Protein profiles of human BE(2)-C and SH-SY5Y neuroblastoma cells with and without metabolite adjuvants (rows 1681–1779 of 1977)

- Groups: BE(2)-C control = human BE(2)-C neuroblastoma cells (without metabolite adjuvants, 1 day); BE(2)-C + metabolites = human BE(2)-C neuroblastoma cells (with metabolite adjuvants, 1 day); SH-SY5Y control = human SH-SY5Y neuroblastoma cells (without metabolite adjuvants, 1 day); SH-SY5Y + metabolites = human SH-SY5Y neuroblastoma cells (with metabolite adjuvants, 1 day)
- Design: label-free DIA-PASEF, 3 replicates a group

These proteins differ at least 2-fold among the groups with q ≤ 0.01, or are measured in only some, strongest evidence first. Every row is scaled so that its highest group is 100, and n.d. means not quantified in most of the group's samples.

- KCTD2 BTB/POZ domain-containing protein KCTD2; BE(2)-C control = 33, BE(2)-C + metabolites = 45, SH-SY5Y control = 64, SH-SY5Y + metabolites = 100
- KIF18B Kinesin-like protein KIF18B; BE(2)-C control = 100, BE(2)-C + metabolites = 79, SH-SY5Y control = 46, SH-SY5Y + metabolites = 54
- RABEPK Rab9 effector protein with kelch motifs; BE(2)-C control = 100, BE(2)-C + metabolites = 98, SH-SY5Y control = 56, SH-SY5Y + metabolites = 49
- SMIM26 Small integral membrane protein 26; BE(2)-C control = 70, BE(2)-C + metabolites = 100, SH-SY5Y control = 39, SH-SY5Y + metabolites = 50
- TMEM192 Transmembrane protein 192; BE(2)-C control = 96, BE(2)-C + metabolites = 100, SH-SY5Y control = 42, SH-SY5Y + metabolites = 63
- FITM2 Acyl-coenzyme A diphosphatase FITM2; BE(2)-C control = 100, BE(2)-C + metabolites = 88, SH-SY5Y control = 45, SH-SY5Y + metabolites = 47
- TOMM20 Mitochondrial import receptor subunit TOM20 homolog; BE(2)-C control = 100, BE(2)-C + metabolites = 92, SH-SY5Y control = 57, SH-SY5Y + metabolites = 38
- D2HGDH D-2-hydroxyglutarate dehydrogenase, mitochondrial; BE(2)-C control = 100, BE(2)-C + metabolites = 82, SH-SY5Y control = 62, SH-SY5Y + metabolites = 49
- GNAZ Guanine nucleotide-binding protein G(z) subunit alpha; BE(2)-C control = 50, BE(2)-C + metabolites = 51, SH-SY5Y control = 100, SH-SY5Y + metabolites = 83
- EPC2 Enhancer of polycomb homolog 2; BE(2)-C control = 63, BE(2)-C + metabolites = 41, SH-SY5Y control = 100, SH-SY5Y + metabolites = 78
- ARID3B AT-rich interactive domain-containing protein 3B; BE(2)-C control = 100, BE(2)-C + metabolites = 82, SH-SY5Y control = 56, SH-SY5Y + metabolites = 43
- POLR2D DNA-directed RNA polymerase II subunit RPB4; BE(2)-C control = 41, BE(2)-C + metabolites = 35, SH-SY5Y control = 100, SH-SY5Y + metabolites = 41
- VMA12 Vacuolar ATPase assembly protein VMA12; BE(2)-C control = 53, BE(2)-C + metabolites = 48, SH-SY5Y control = 99, SH-SY5Y + metabolites = 100
- SNAPIN SNARE-associated protein Snapin; BE(2)-C control = 36, BE(2)-C + metabolites = 39, SH-SY5Y control = 100, SH-SY5Y + metabolites = 42
- FOSL2 Fos-related antigen 2; BE(2)-C control = 48, BE(2)-C + metabolites = 31, SH-SY5Y control = 35, SH-SY5Y + metabolites = 100
- CCM2 Cerebral cavernous malformations 2 protein; BE(2)-C control = 56, BE(2)-C + metabolites = 47, SH-SY5Y control = 91, SH-SY5Y + metabolites = 100
- ATP5PD ATP synthase peripheral stalk subunit d, mitochondrial; BE(2)-C control = 100, BE(2)-C + metabolites = 88, SH-SY5Y control = 90, SH-SY5Y + metabolites = 42
- PPFIBP2 Liprin-beta-2; BE(2)-C control = 44, BE(2)-C + metabolites = 39, SH-SY5Y control = 79, SH-SY5Y + metabolites = 100
- MYO1E Unconventional myosin-Ie; BE(2)-C control = 28, BE(2)-C + metabolites = 37, SH-SY5Y control = 50, SH-SY5Y + metabolites = 100
- BRMS1 Breast cancer metastasis-suppressor 1; BE(2)-C control = 49, BE(2)-C + metabolites = 42, SH-SY5Y control = 75, SH-SY5Y + metabolites = 100
- BARGIN Bargin; BE(2)-C control = 48, BE(2)-C + metabolites = 52, SH-SY5Y control = 87, SH-SY5Y + metabolites = 100
- MTHFS 5-formyltetrahydrofolate cyclo-ligase; BE(2)-C control = 100, BE(2)-C + metabolites = 85, SH-SY5Y control = 31, SH-SY5Y + metabolites = 46
- MLF2 Myeloid leukemia factor 2; BE(2)-C control = 50, BE(2)-C + metabolites = 58, SH-SY5Y control = 79, SH-SY5Y + metabolites = 100
- ZNF358 Zinc finger protein 358; BE(2)-C control = 61, BE(2)-C + metabolites = 44, SH-SY5Y control = 86, SH-SY5Y + metabolites = 100
- LMBR1 Limb region 1 protein homolog; BE(2)-C control = 100, BE(2)-C + metabolites = 69, SH-SY5Y control = 50, SH-SY5Y + metabolites = 96
- SNCA Alpha-synuclein; BE(2)-C control = 46, BE(2)-C + metabolites = 40, SH-SY5Y control = 78, SH-SY5Y + metabolites = 100
- BCAR3 Breast cancer anti-estrogen resistance protein 3; BE(2)-C control = 95, BE(2)-C + metabolites = 100, SH-SY5Y control = 46, SH-SY5Y + metabolites = 55
- F13A1 Coagulation factor XIII A chain; BE(2)-C control = 75, BE(2)-C + metabolites = 79, SH-SY5Y control = 38, SH-SY5Y + metabolites = 100
- MBTD1 MBT domain-containing protein 1; BE(2)-C control = 54, BE(2)-C + metabolites = 49, SH-SY5Y control = 100, SH-SY5Y + metabolites = 84
- OSTC Oligosaccharyltransferase complex subunit OSTC; BE(2)-C control = 100, BE(2)-C + metabolites = 84, SH-SY5Y control = 52, SH-SY5Y + metabolites = 43
- PLXNA3 Plexin-A3; BE(2)-C control = 100, BE(2)-C + metabolites = 100, SH-SY5Y control = 47, SH-SY5Y + metabolites = 43
- PWWP2A PWWP domain-containing protein 2A; BE(2)-C control = 94, BE(2)-C + metabolites = 100, SH-SY5Y control = 54, SH-SY5Y + metabolites = 44
- SAMD11 Sterile alpha motif domain-containing protein 11; BE(2)-C control = 34, BE(2)-C + metabolites = 29, SH-SY5Y control = 42, SH-SY5Y + metabolites = 100
- FPGT Fucose-1-phosphate guanylyltransferase; BE(2)-C control = 40, BE(2)-C + metabolites = 54, SH-SY5Y control = 100, SH-SY5Y + metabolites = 71
- PCLAF PCNA-associated factor; BE(2)-C control = 67, BE(2)-C + metabolites = 100, SH-SY5Y control = 36, SH-SY5Y + metabolites = 53
- ERO1B ERO1-like protein beta; BE(2)-C control = 33, BE(2)-C + metabolites = n.d., SH-SY5Y control = 70, SH-SY5Y + metabolites = 100
- PLEKHH3 Pleckstrin homology domain-containing family H member 3; BE(2)-C control = 100, BE(2)-C + metabolites = 91, SH-SY5Y control = 49, SH-SY5Y + metabolites = 40
- ZFHX4 Zinc finger homeobox protein 4; BE(2)-C control = 100, BE(2)-C + metabolites = 89, SH-SY5Y control = 50, SH-SY5Y + metabolites = 49
- PDSS1 All trans-polyprenyl-diphosphate synthase PDSS1; BE(2)-C control = 100, BE(2)-C + metabolites = 95, SH-SY5Y control = 48, SH-SY5Y + metabolites = 52
- MIF4GD MIF4G domain-containing protein; BE(2)-C control = 45, BE(2)-C + metabolites = 45, SH-SY5Y control = 100, SH-SY5Y + metabolites = 91
- NIBAN1 Protein Niban 1; BE(2)-C control = 40, BE(2)-C + metabolites = 42, SH-SY5Y control = 100, SH-SY5Y + metabolites = 83
- VPS37B Vacuolar protein sorting-associated protein 37B; BE(2)-C control = 46, BE(2)-C + metabolites = 49, SH-SY5Y control = 100, SH-SY5Y + metabolites = 46
- GNPTG N-acetylglucosamine-1-phosphotransferase subunit gamma; BE(2)-C control = 100, BE(2)-C + metabolites = 92, SH-SY5Y control = 47, SH-SY5Y + metabolites = 62
- CCDC85C Coiled-coil domain-containing protein 85C; BE(2)-C control = 84, BE(2)-C + metabolites = 100, SH-SY5Y control = 49, SH-SY5Y + metabolites = 48
- ENTR1 Endosome-associated-trafficking regulator 1; BE(2)-C control = 82, BE(2)-C + metabolites = 100, SH-SY5Y control = 44, SH-SY5Y + metabolites = 53
- LUM Lumican; BE(2)-C control = 46, BE(2)-C + metabolites = 50, SH-SY5Y control = 42, SH-SY5Y + metabolites = 100
- JAGN1 Protein jagunal homolog 1; BE(2)-C control = 48, BE(2)-C + metabolites = 58, SH-SY5Y control = 100, SH-SY5Y + metabolites = 80
- PIGX GPI alpha-1,4-mannosyltransferase I, stabilizing subunit; BE(2)-C control = 56, BE(2)-C + metabolites = 49, SH-SY5Y control = 100, SH-SY5Y + metabolites = 89
- ASAP3 Arf-GAP with SH3 domain, ANK repeat and PH domain-containing protein 3; BE(2)-C control = n.d., BE(2)-C + metabolites = 37, SH-SY5Y control = 100, SH-SY5Y + metabolites = 91
- SIX6 Homeobox protein SIX6; BE(2)-C control = 36, BE(2)-C + metabolites = 33, SH-SY5Y control = 89, SH-SY5Y + metabolites = 100
- PLTP Phospholipid transfer protein; BE(2)-C control = 96, BE(2)-C + metabolites = 100, SH-SY5Y control = 47, SH-SY5Y + metabolites = 87
- JAK1 Tyrosine-protein kinase JAK1; BE(2)-C control = 46, BE(2)-C + metabolites = 56, SH-SY5Y control = 74, SH-SY5Y + metabolites = 100
- ARRDC1 Arrestin domain-containing protein 1; BE(2)-C control = 40, BE(2)-C + metabolites = n.d., SH-SY5Y control = 89, SH-SY5Y + metabolites = 100
- MIF Macrophage migration inhibitory factor; BE(2)-C control = 95, BE(2)-C + metabolites = 100, SH-SY5Y control = 97, SH-SY5Y + metabolites = 41
- DVL1P1 Putative segment polarity protein dishevelled homolog DVL1P1; BE(2)-C control = 50, BE(2)-C + metabolites = 62, SH-SY5Y control = 88, SH-SY5Y + metabolites = 100
- CDR2L Cerebellar degeneration-related protein 2-like; BE(2)-C control = 44, BE(2)-C + metabolites = 47, SH-SY5Y control = 78, SH-SY5Y + metabolites = 100
- PTCD2 Pentatricopeptide repeat-containing protein 2, mitochondrial; BE(2)-C control = 100, BE(2)-C + metabolites = 83, SH-SY5Y control = 55, SH-SY5Y + metabolites = 34
- FANCG Fanconi anemia group G protein; BE(2)-C control = 82, BE(2)-C + metabolites = 59, SH-SY5Y control = 40, SH-SY5Y + metabolites = 100
- OARD1 ADP-ribose glycohydrolase OARD1; BE(2)-C control = 49, BE(2)-C + metabolites = 60, SH-SY5Y control = 100, SH-SY5Y + metabolites = 97
- ATP2B3 Plasma membrane calcium-transporting ATPase 3; BE(2)-C control = 100, BE(2)-C + metabolites = 98, SH-SY5Y control = 66, SH-SY5Y + metabolites = 45
- CAPN7 Calpain-7; BE(2)-C control = 50, BE(2)-C + metabolites = 60, SH-SY5Y control = 93, SH-SY5Y + metabolites = 100
- ZNF217 Zinc finger protein 217; BE(2)-C control = 100, BE(2)-C + metabolites = 100, SH-SY5Y control = 38, SH-SY5Y + metabolites = 67
- FCHSD1 F-BAR and double SH3 domains protein 1; BE(2)-C control = n.d., BE(2)-C + metabolites = 33, SH-SY5Y control = 87, SH-SY5Y + metabolites = 100
- ATP5MJ ATP synthase F(0) complex subunit j, mitochondrial; BE(2)-C control = 96, BE(2)-C + metabolites = 100, SH-SY5Y control = 42, SH-SY5Y + metabolites = 52
- ATP6V1E2 V-type proton ATPase subunit E 2; BE(2)-C control = 89, BE(2)-C + metabolites = 100, SH-SY5Y control = 42, SH-SY5Y + metabolites = 73
- CLTB Clathrin light chain B; BE(2)-C control = 100, BE(2)-C + metabolites = 81, SH-SY5Y control = 75, SH-SY5Y + metabolites = 40
- TTC19 Tetratricopeptide repeat protein 19, mitochondrial; BE(2)-C control = 100, BE(2)-C + metabolites = 89, SH-SY5Y control = 50, SH-SY5Y + metabolites = 61
- BRIP1 Fanconi anemia group J protein; BE(2)-C control = 48, BE(2)-C + metabolites = 53, SH-SY5Y control = 81, SH-SY5Y + metabolites = 100
- CRTC2 CREB-regulated transcription coactivator 2; BE(2)-C control = 52, BE(2)-C + metabolites = 43, SH-SY5Y control = 100, SH-SY5Y + metabolites = 84
- ATOX1 Copper transport protein ATOX1; BE(2)-C control = 51, BE(2)-C + metabolites = 50, SH-SY5Y control = 100, SH-SY5Y + metabolites = 46
- BOLA1 BolA-like protein 1; BE(2)-C control = 53, BE(2)-C + metabolites = 46, SH-SY5Y control = 100, SH-SY5Y + metabolites = 49
- POTEF POTE ankyrin domain family member F; BE(2)-C control = 45, BE(2)-C + metabolites = 46, SH-SY5Y control = 100, SH-SY5Y + metabolites = 61
- TARS3 Threonine--tRNA ligase 2, cytoplasmic; BE(2)-C control = 100, BE(2)-C + metabolites = 97, SH-SY5Y control = 49, SH-SY5Y + metabolites = 57
- CKS2 Cyclin-dependent kinases regulatory subunit 2; BE(2)-C control = 84, BE(2)-C + metabolites = 100, SH-SY5Y control = 37, SH-SY5Y + metabolites = 83
- BCL10 B-cell lymphoma/leukemia 10; BE(2)-C control = 59, BE(2)-C + metabolites = 34, SH-SY5Y control = 71, SH-SY5Y + metabolites = 100
- ALKBH3 Alpha-ketoglutarate-dependent dioxygenase alkB homolog 3; BE(2)-C control = 33, BE(2)-C + metabolites = n.d., SH-SY5Y control = 100, SH-SY5Y + metabolites = 89
- NDUFB8 NADH dehydrogenase [ubiquinone] 1 beta subcomplex subunit 8, mitochondrial; BE(2)-C control = 100, BE(2)-C + metabolites = 97, SH-SY5Y control = 84, SH-SY5Y + metabolites = 45
- OSCP1 Protein OSCP1; BE(2)-C control = 44, BE(2)-C + metabolites = 47, SH-SY5Y control = 81, SH-SY5Y + metabolites = 100
- RGS3 Regulator of G-protein signaling 3; BE(2)-C control = 97, BE(2)-C + metabolites = 100, SH-SY5Y control = 33, SH-SY5Y + metabolites = 45
- ALG10B Dol-P-Glc:Glc(2)Man(9)GlcNAc(2)-PP-Dol alpha-1,2-glucosyltransferase; BE(2)-C control = 100, BE(2)-C + metabolites = 90, SH-SY5Y control = 47, SH-SY5Y + metabolites = 76
- APBB1 Amyloid beta precursor protein binding family B member 1; BE(2)-C control = 84, BE(2)-C + metabolites = 100, SH-SY5Y control = 46, SH-SY5Y + metabolites = 81
- SULF2 Extracellular sulfatase Sulf-2; BE(2)-C control = 91, BE(2)-C + metabolites = 100, SH-SY5Y control = 47, SH-SY5Y + metabolites = n.d.
- RPAP2 Putative RNA polymerase II subunit B1 CTD phosphatase RPAP2; BE(2)-C control = 39, BE(2)-C + metabolites = 50, SH-SY5Y control = 83, SH-SY5Y + metabolites = 100
- NARF Nuclear prelamin A recognition factor; BE(2)-C control = 45, BE(2)-C + metabolites = 60, SH-SY5Y control = 61, SH-SY5Y + metabolites = 100
- SPC24 Kinetochore protein Spc24; BE(2)-C control = 42, BE(2)-C + metabolites = 40, SH-SY5Y control = 100, SH-SY5Y + metabolites = 68
- FRMD8 FERM domain-containing protein 8; BE(2)-C control = 52, BE(2)-C + metabolites = 40, SH-SY5Y control = 90, SH-SY5Y + metabolites = 100
- HIRIP3 HIRA-interacting protein 3; BE(2)-C control = 51, BE(2)-C + metabolites = 49, SH-SY5Y control = 71, SH-SY5Y + metabolites = 100
- MICAL2 [F-actin]-monooxygenase MICAL2; BE(2)-C control = 43, BE(2)-C + metabolites = 53, SH-SY5Y control = 61, SH-SY5Y + metabolites = 100
- TMEM131L Transmembrane protein 131-like; BE(2)-C control = 96, BE(2)-C + metabolites = 100, SH-SY5Y control = 58, SH-SY5Y + metabolites = 42
- SPIN1 Spindlin-1; BE(2)-C control = 47, BE(2)-C + metabolites = 49, SH-SY5Y control = 100, SH-SY5Y + metabolites = 80
- TRIM14 Tripartite motif-containing protein 14; BE(2)-C control = 100, BE(2)-C + metabolites = 87, SH-SY5Y control = 42, SH-SY5Y + metabolites = 46
- RAP1GAP Rap1 GTPase-activating protein 1; BE(2)-C control = 51, BE(2)-C + metabolites = 41, SH-SY5Y control = 81, SH-SY5Y + metabolites = 100
- ROBO1 Roundabout homolog 1; BE(2)-C control = 54, BE(2)-C + metabolites = 49, SH-SY5Y control = 54, SH-SY5Y + metabolites = 100
- JADE3 Protein Jade-3; BE(2)-C control = 49, BE(2)-C + metabolites = 65, SH-SY5Y control = 83, SH-SY5Y + metabolites = 100
- TMEM132A Transmembrane protein 132A; BE(2)-C control = 100, BE(2)-C + metabolites = 90, SH-SY5Y control = 44, SH-SY5Y + metabolites = 95
- TCTN3 Tectonic-3; BE(2)-C control = 100, BE(2)-C + metabolites = 78, SH-SY5Y control = 50, SH-SY5Y + metabolites = 50
- MRPL12 Large ribosomal subunit protein bL12m; BE(2)-C control = 97, BE(2)-C + metabolites = 75, SH-SY5Y control = 100, SH-SY5Y + metabolites = 44
- CMC4 Cx9C motif-containing protein 4; BE(2)-C control = 100, BE(2)-C + metabolites = 92, SH-SY5Y control = 52, SH-SY5Y + metabolites = 45
- ARHGEF10L Rho guanine nucleotide exchange factor 10-like protein; BE(2)-C control = 31, BE(2)-C + metabolites = 32, SH-SY5Y control = 94, SH-SY5Y + metabolites = 100